== Proteome of human SH-SY5Y neuroblastoma cells, wild type and USP7 heterozygous, before and after neuronal differentiation [1-132 of 1584] ==

SH-SY5Y is a human neuroblastoma line that can be induced to take on a neuron-like state. Here wild-type cells and cells with one copy of USP7 knocked out were grown in expansion medium or moved to differentiation medium. USP7 is a deubiquitinase that stabilises many substrates, including components of the Polycomb complexes ncPRC1.1 and ncPRC1.6, and its loss-of-function variants cause the neurodevelopmental disorder Hao-Fountain syndrome.

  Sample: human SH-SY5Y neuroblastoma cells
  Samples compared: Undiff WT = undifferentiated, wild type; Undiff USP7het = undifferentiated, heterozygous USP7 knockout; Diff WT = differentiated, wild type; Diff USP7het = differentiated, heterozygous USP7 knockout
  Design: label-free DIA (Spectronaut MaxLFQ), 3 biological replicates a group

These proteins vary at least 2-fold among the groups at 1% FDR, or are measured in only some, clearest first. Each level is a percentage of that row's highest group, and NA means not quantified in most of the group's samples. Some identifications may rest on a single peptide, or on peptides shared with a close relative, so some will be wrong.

Alpha-internexin (INA): Undiff WT = 6, Undiff USP7het = <1, Diff WT = 100, Diff USP7het = 60; Neurosecretory protein VGF (VGF): Undiff WT = 7, Undiff USP7het = 3, Diff WT = 100, Diff USP7het = 50; Neurofilament medium polypeptide (NEFM): Undiff WT = 17, Undiff USP7het = 2, Diff WT = 100, Diff USP7het = 48; Chromogranin-A (CHGA): Undiff WT = 2, Undiff USP7het = NA, Diff WT = 100, Diff USP7het = 82; CD9 antigen (CD9): Undiff WT = 36, Undiff USP7het = 100, Diff WT = 3, Diff USP7het = 8; Transgelin-3 (TAGLN3): Undiff WT = 12, Undiff USP7het = 3, Diff WT = 100, Diff USP7het = 65; Neuroblast differentiation-associated protein AHNAK (AHNAK): Undiff WT = 54, Undiff USP7het = 100, Diff WT = 4, Diff USP7het = 12; Dihydropyrimidinase-related protein 1 (CRMP1): Undiff WT = 11, Undiff USP7het = 5, Diff WT = 100, Diff USP7het = 57; ProSAAS (PCSK1N): Undiff WT = 2, Undiff USP7het = NA, Diff WT = 100, Diff USP7het = 55; ELAV-like protein 3 (ELAVL3): Undiff WT = 8, Undiff USP7het = 3, Diff WT = 100, Diff USP7het = 77; Secretogranin-3 (SCG3): Undiff WT = 2, Undiff USP7het = NA, Diff WT = 100, Diff USP7het = 48; Ras GTPase-activating protein 4B (RASA4B): Undiff WT = 71, Undiff USP7het = 100, Diff WT = 4, Diff USP7het = 11; Microtubule-associated protein tau (MAPT): Undiff WT = 1, Undiff USP7het = NA, Diff WT = 100, Diff USP7het = 57; Annexin A2 (ANXA2): Undiff WT = 71, Undiff USP7het = 100, Diff WT = 8, Diff USP7het = 16; Actin-binding LIM protein 1 (ABLIM1): Undiff WT = 100, Undiff USP7het = 94, Diff WT = 4, Diff USP7het = 4; Isoform of P09455, Retinol binding protein 1, cellular (RBP1): Undiff WT = 19, Undiff USP7het = 9, Diff WT = 100, Diff USP7het = 82; BTB/POZ domain-containing protein KCTD12 (KCTD12): Undiff WT = 63, Undiff USP7het = 100, Diff WT = 5, Diff USP7het = 5; Liprin-beta-1 (PPFIBP1): Undiff WT = 54, Undiff USP7het = 100, Diff WT = 6, Diff USP7het = 8; Brain acid soluble protein 1 (BASP1): Undiff WT = 3, Undiff USP7het = NA, Diff WT = 100, Diff USP7het = 3; Microtubule-associated protein 2 (MAP2): Undiff WT = 14, Undiff USP7het = 8, Diff WT = 100, Diff USP7het = 54; N(G),N(G)-dimethylarginine dimethylaminohydrolase 1 (DDAH1): Undiff WT = 10, Undiff USP7het = 18, Diff WT = 100, Diff USP7het = 88; Protocadherin-16 (DCHS1): Undiff WT = 10, Undiff USP7het = 6, Diff WT = 100, Diff USP7het = 98; Glypican-2 (GPC2): Undiff WT = 5, Undiff USP7het = 9, Diff WT = 83, Diff USP7het = 100; Cystathionine beta-synthase (CBS): Undiff WT = 100, Undiff USP7het = 68, Diff WT = 17, Diff USP7het = 7.
Tensin-3 (TNS3): Undiff WT = 6, Undiff USP7het = 7, Diff WT = 100, Diff USP7het = 89; Neural cell adhesion molecule L1 (L1CAM): Undiff WT = NA, Undiff USP7het = 4, Diff WT = 100, Diff USP7het = 77; Synaptophysin (SYP): Undiff WT = 2, Undiff USP7het = NA, Diff WT = 100, Diff USP7het = 96; EMILIN-1 (EMILIN1): Undiff WT = 8, Undiff USP7het = 9, Diff WT = 81, Diff USP7het = 100; Sorting nexin-18 (SNX18): Undiff WT = 5, Undiff USP7het = NA, Diff WT = 77, Diff USP7het = 100; PDZ and LIM domain protein 3 (PDLIM3): Undiff WT = 50, Undiff USP7het = 100, Diff WT = 4, Diff USP7het = 4; Synemin (SYNM): Undiff WT = 73, Undiff USP7het = 100, Diff WT = NA, Diff USP7het = 5; Disintegrin and metalloproteinase domain-containing protein 22 (ADAM22): Undiff WT = 63, Undiff USP7het = 100, Diff WT = 6, Diff USP7het = 15; Four and a half LIM domains protein 1 (FHL1): Undiff WT = 92, Undiff USP7het = 100, Diff WT = 10, Diff USP7het = 14; Protein RUFY3 (RUFY3): Undiff WT = 10, Undiff USP7het = 8, Diff WT = 100, Diff USP7het = 67; Proto-oncogene tyrosine-protein kinase receptor Ret (RET): Undiff WT = 6, Undiff USP7het = 5, Diff WT = 100, Diff USP7het = 97; Superoxide dismutase [Mn], mitochondrial (SOD2): Undiff WT = 7, Undiff USP7het = 10, Diff WT = 95, Diff USP7het = 100; Lysophospholipase D GDPD1 (GDPD1): Undiff WT = NA, Undiff USP7het = 4, Diff WT = 98, Diff USP7het = 100; Pirin (PIR): Undiff WT = 100, Undiff USP7het = 97, Diff WT = 10, Diff USP7het = 7; Pterin-4-alpha-carbinolamine dehydratase (PCBD1): Undiff WT = 5, Undiff USP7het = 6, Diff WT = 99, Diff USP7het = 100; Synaptosomal-associated protein 25 (SNAP25): Undiff WT = 5, Undiff USP7het = NA, Diff WT = 100, Diff USP7het = 60; Protein O-GlcNAcase (OGA): Undiff WT = 12, Undiff USP7het = 15, Diff WT = 96, Diff USP7het = 100; Guanine nucleotide-binding protein G(I)/G(S)/G(O) subunit gamma-2 (GNG2): Undiff WT = 8, Undiff USP7het = 6, Diff WT = 72, Diff USP7het = 100; Versican core protein (VCAN): Undiff WT = 8, Undiff USP7het = 8, Diff WT = 100, Diff USP7het = 72; Laminin subunit alpha-5 (LAMA5): Undiff WT = 4, Undiff USP7het = 13, Diff WT = 96, Diff USP7het = 100; Isoform of Q6NUT2, Probable C-mannosyltransferase DPY19L2 (DPY19L2): Undiff WT = 44, Undiff USP7het = 100, Diff WT = 2, Diff USP7het = 6; Transcriptional coactivator YAP1 (YAP1): Undiff WT = 86, Undiff USP7het = 100, Diff WT = 4, Diff USP7het = 13; Isochorismatase domain-containing protein 1 (ISOC1): Undiff WT = 100, Undiff USP7het = 97, Diff WT = 11, Diff USP7het = 13; Synaptopodin-2 (SYNPO2): Undiff WT = 90, Undiff USP7het = 100, Diff WT = 16, Diff USP7het = 11.
Isoform of Q9HB65, RNA polymerase II elongation factor ELL3 (ELL3): Undiff WT = 25, Undiff USP7het = 5, Diff WT = NA, Diff USP7het = 100; Probable proline--tRNA ligase, mitochondrial (PARS2): Undiff WT = 9, Undiff USP7het = 3, Diff WT = 66, Diff USP7het = 100; Prelamin-A/C (LMNA): Undiff WT = 78, Undiff USP7het = 100, Diff WT = 13, Diff USP7het = 21; Epidermal growth factor receptor (EGFR): Undiff WT = 100, Undiff USP7het = 100, Diff WT = 11, Diff USP7het = 17; Dopamine beta-hydroxylase (DBH): Undiff WT = 29, Undiff USP7het = 13, Diff WT = 100, Diff USP7het = 50; RNA-binding protein Nova-2 (NOVA2): Undiff WT = 4, Undiff USP7het = NA, Diff WT = 100, Diff USP7het = 44; Annexin A1 (ANXA1): Undiff WT = 3, Undiff USP7het = 100, Diff WT = NA, Diff USP7het = 3; Plastin-3 (PLS3): Undiff WT = 100, Undiff USP7het = 49, Diff WT = 14, Diff USP7het = 13; Neuronal migration protein doublecortin (DCX): Undiff WT = 9, Undiff USP7het = NA, Diff WT = 100, Diff USP7het = 42; NAD(P)H dehydrogenase [quinone] 1 (NQO1): Undiff WT = 75, Undiff USP7het = 100, Diff WT = 5, Diff USP7het = 10; Voltage-dependent calcium channel subunit alpha-2/delta-2 (CACNA2D2): Undiff WT = 15, Undiff USP7het = 11, Diff WT = 71, Diff USP7het = 100; Tropomyosin alpha-1 chain (TPM1): Undiff WT = 71, Undiff USP7het = 100, Diff WT = 10, Diff USP7het = 15; Breast cancer anti-estrogen resistance protein 1 (BCAR1): Undiff WT = 4, Undiff USP7het = 14, Diff WT = 76, Diff USP7het = 100; Phytanoyl-CoA hydroxylase-interacting protein-like (PHYHIPL): Undiff WT = 88, Undiff USP7het = 100, Diff WT = 17, Diff USP7het = 12; Neutral amino acid transporter B(0) (SLC1A5): Undiff WT = 97, Undiff USP7het = 100, Diff WT = 11, Diff USP7het = 9; Proline-rich protein 36 (PRR36): Undiff WT = NA, Undiff USP7het = 7, Diff WT = 100, Diff USP7het = 85; Secretogranin-2 (SCG2): Undiff WT = 7, Undiff USP7het = NA, Diff WT = 100, Diff USP7het = 58; Major vault protein (MVP): Undiff WT = 10, Undiff USP7het = 36, Diff WT = 51, Diff USP7het = 100; Ephrin-B2 (EFNB2): Undiff WT = 11, Undiff USP7het = 6, Diff WT = 75, Diff USP7het = 100; CD151 antigen (CD151): Undiff WT = 34, Undiff USP7het = 100, Diff WT = 3, Diff USP7het = 21; Shootin-1 (SHTN1): Undiff WT = 12, Undiff USP7het = 18, Diff WT = 100, Diff USP7het = 82; Vimentin (VIM): Undiff WT = 86, Undiff USP7het = 100, Diff WT = 15, Diff USP7het = 23; Nicastrin (NCSTN): Undiff WT = 14, Undiff USP7het = 18, Diff WT = 100, Diff USP7het = 96; Zyxin (ZYX): Undiff WT = 66, Undiff USP7het = 100, Diff WT = 22, Diff USP7het = 17.
Dynein axonemal heavy chain 5 (DNAH5): Undiff WT = 4, Undiff USP7het = 4, Diff WT = NA, Diff USP7het = 100; Neuronal cell adhesion molecule (NRCAM): Undiff WT = 100, Undiff USP7het = 61, Diff WT = 11, Diff USP7het = 13; Protein phosphatase 1E (PPM1E): Undiff WT = 16, Undiff USP7het = 6, Diff WT = 80, Diff USP7het = 100; Ferritin heavy chain (FTH1): Undiff WT = 13, Undiff USP7het = 21, Diff WT = 100, Diff USP7het = 86; Galectin-3 (LGALS3): Undiff WT = 50, Undiff USP7het = 100, Diff WT = 14, Diff USP7het = 24; RNA-binding protein Nova-1 (NOVA1): Undiff WT = 11, Undiff USP7het = 12, Diff WT = 100, Diff USP7het = 72; Superoxide dismutase [Cu-Zn] (SOD1): Undiff WT = 17, Undiff USP7het = 17, Diff WT = 100, Diff USP7het = 99; Kelch repeat and BTB domain-containing protein 11 (KBTBD11): Undiff WT = 18, Undiff USP7het = 9, Diff WT = 81, Diff USP7het = 100; ELAV-like protein 2 (ELAVL2): Undiff WT = 8, Undiff USP7het = 4, Diff WT = 83, Diff USP7het = 100; Retrotransposon-like protein 1 (RTL1): Undiff WT = 100, Undiff USP7het = 64, Diff WT = 16, Diff USP7het = 22; Bleomycin hydrolase (BLMH): Undiff WT = 13, Undiff USP7het = 23, Diff WT = 91, Diff USP7het = 100; PDZ and LIM domain protein 1 (PDLIM1): Undiff WT = 73, Undiff USP7het = 100, Diff WT = 5, Diff USP7het = 13; Dynein axonemal heavy chain 8 (DNAH8): Undiff WT = NA, Undiff USP7het = 4, Diff WT = 30, Diff USP7het = 100; Dihydropyrimidinase-related protein 5 (DPYSL5): Undiff WT = 23, Undiff USP7het = 18, Diff WT = 100, Diff USP7het = 76; Ephrin type-B receptor 2 (EPHB2): Undiff WT = 6, Undiff USP7het = 42, Diff WT = 47, Diff USP7het = 100; Lactadherin (MFGE8): Undiff WT = 8, Undiff USP7het = NA, Diff WT = 75, Diff USP7het = 100; Tubulin polymerization-promoting protein family member 3 (TPPP3): Undiff WT = 16, Undiff USP7het = 15, Diff WT = 74, Diff USP7het = 100; Syntaxin-binding protein 1 (STXBP1): Undiff WT = 21, Undiff USP7het = 20, Diff WT = 99, Diff USP7het = 100; Syndecan-2 (SDC2): Undiff WT = 54, Undiff USP7het = 100, Diff WT = 4, Diff USP7het = 28; Neurofilament light polypeptide (NEFL): Undiff WT = 34, Undiff USP7het = 10, Diff WT = 100, Diff USP7het = 38; CD63 antigen (CD63): Undiff WT = 4, Undiff USP7het = 7, Diff WT = 100, Diff USP7het = 100; Protein S100-A10 (S100A10): Undiff WT = 100, Undiff USP7het = NA, Diff WT = NA, Diff USP7het = 8; L-lactate dehydrogenase A chain (LDHA): Undiff WT = 100, Undiff USP7het = 99, Diff WT = 26, Diff USP7het = 21; Branched-chain-amino-acid aminotransferase, cytosolic (BCAT1): Undiff WT = 100, Undiff USP7het = 79, Diff WT = 22, Diff USP7het = 13.
Dynein axonemal assembly factor 5 (DNAAF5): Undiff WT = 64, Undiff USP7het = 100, Diff WT = 15, Diff USP7het = 36; Peripherin (PRPH): Undiff WT = 81, Undiff USP7het = 100, Diff WT = 19, Diff USP7het = 31; Lymphoid-specific helicase (HELLS): Undiff WT = 100, Undiff USP7het = 67, Diff WT = 18, Diff USP7het = 11; 1-phosphatidylinositol 4,5-bisphosphate phosphodiesterase beta-1 (PLCB1): Undiff WT = NA, Undiff USP7het = 11, Diff WT = 100, Diff USP7het = 87; Alpha-aminoadipic semialdehyde synthase, mitochondrial (AASS): Undiff WT = 20, Undiff USP7het = 100, Diff WT = 15, Diff USP7het = 80; Copper-transporting ATPase 1 (ATP7A): Undiff WT = 51, Undiff USP7het = 16, Diff WT = 100, Diff USP7het = 82; Guanine nucleotide-binding protein G(I)/G(S)/G(O) subunit gamma-12 (GNG12): Undiff WT = 65, Undiff USP7het = 100, Diff WT = 13, Diff USP7het = 29; eIF5-mimic protein 1 (BZW2): Undiff WT = 100, Undiff USP7het = 73, Diff WT = 29, Diff USP7het = 22; Coiled-coil domain-containing protein 158 (CCDC158): Undiff WT = 5, Undiff USP7het = NA, Diff WT = NA, Diff USP7het = 100; Ras-related protein Rab-3C (RAB3C): Undiff WT = 11, Undiff USP7het = 17, Diff WT = 100, Diff USP7het = 72; Serine/threonine-protein kinase 26 (STK26): Undiff WT = 63, Undiff USP7het = 100, Diff WT = 11, Diff USP7het = 16; Integrin alpha-2 (ITGA2): Undiff WT = 48, Undiff USP7het = 100, Diff WT = 13, Diff USP7het = 38; Inverted formin-2 (INF2): Undiff WT = 86, Undiff USP7het = 100, Diff WT = 5, Diff USP7het = NA; Annexin A4 (ANXA4): Undiff WT = 67, Undiff USP7het = 100, Diff WT = 19, Diff USP7het = 50; Protein S100-A6 (S100A6): Undiff WT = 100, Undiff USP7het = 47, Diff WT = 14, Diff USP7het = 12; Heat shock-related 70 kDa protein 2 (HSPA2): Undiff WT = 57, Undiff USP7het = 8, Diff WT = 100, Diff USP7het = 44; Cysteine and glycine-rich protein 1 (CSRP1): Undiff WT = 70, Undiff USP7het = 100, Diff WT = 19, Diff USP7het = 18; Hexokinase-2 (HK2): Undiff WT = 100, Undiff USP7het = 67, Diff WT = 11, Diff USP7het = 9; Elongation factor 1-alpha 2 (EEF1A2): Undiff WT = 34, Undiff USP7het = 21, Diff WT = 100, Diff USP7het = 62; Glutathione S-transferase A4 (GSTA4): Undiff WT = 10, Undiff USP7het = 25, Diff WT = 68, Diff USP7het = 100; Probable glutathione peroxidase 8 (GPX8): Undiff WT = 46, Undiff USP7het = 100, Diff WT = 11, Diff USP7het = 34; Neuronal-specific septin-3 (SEPTIN3): Undiff WT = 11, Undiff USP7het = 11, Diff WT = 100, Diff USP7het = 79; LETM1 domain-containing protein LETM2, mitochondrial (LETM2): Undiff WT = 11, Undiff USP7het = NA, Diff WT = 100, Diff USP7het = 60; NAC-alpha domain-containing protein 1 (NACAD): Undiff WT = 13, Undiff USP7het = 18, Diff WT = 100, Diff USP7het = 65.
Histone H1.0 (H1-0): Undiff WT = 30, Undiff USP7het = 18, Diff WT = 100, Diff USP7het = 85; Tubulin beta-4A chain (TUBB4A): Undiff WT = 28, Undiff USP7het = 7, Diff WT = 100, Diff USP7het = 82; Prolyl 4-hydroxylase subunit alpha-2 (P4HA2): Undiff WT = 100, Undiff USP7het = 93, Diff WT = 12, Diff USP7het = 17; Tubulin beta-2B chain (TUBB2B): Undiff WT = 27, Undiff USP7het = 22, Diff WT = 100, Diff USP7het = 80; Protein FAM241B (FAM241B): Undiff WT = 17, Undiff USP7het = 14, Diff WT = 100, Diff USP7het = 92; Heme-binding protein 2 (HEBP2): Undiff WT = 10, Undiff USP7het = 10, Diff WT = 99, Diff USP7het = 100; TSC22 domain family protein 1 (TSC22D1): Undiff WT = 19, Undiff USP7het = 19, Diff WT = 81, Diff USP7het = 100; Testin (TES): Undiff WT = 58, Undiff USP7het = 15, Diff WT = 100, Diff USP7het = 64; Inositol-3-phosphate synthase 1 (ISYNA1): Undiff WT = 27, Undiff USP7het = 18, Diff WT = 100, Diff USP7het = 76; Argininosuccinate lyase (ASL): Undiff WT = 54, Undiff USP7het = 100, Diff WT = 14, Diff USP7het = 14; Lysosomal acid phosphatase (ACP2): Undiff WT = 18, Undiff USP7het = 22, Diff WT = 100, Diff USP7het = 95; LIM and cysteine-rich domains protein 1 (LMCD1): Undiff WT = 57, Undiff USP7het = 100, Diff WT = 12, Diff USP7het = 19.

Neuronal and neurosecretory proteins such as alpha-internexin, neurofilament medium, MAP2, tau, L1CAM, VGF and secretogranin-3 peak in differentiated wild-type cells and reach lower levels in differentiated heterozygous cells. CD9, AHNAK and annexin A2 are highest in undifferentiated heterozygous cells. Engineered lines can differ by clone, so some differences between genotypes may reflect clonal variation rather than USP7 dosage.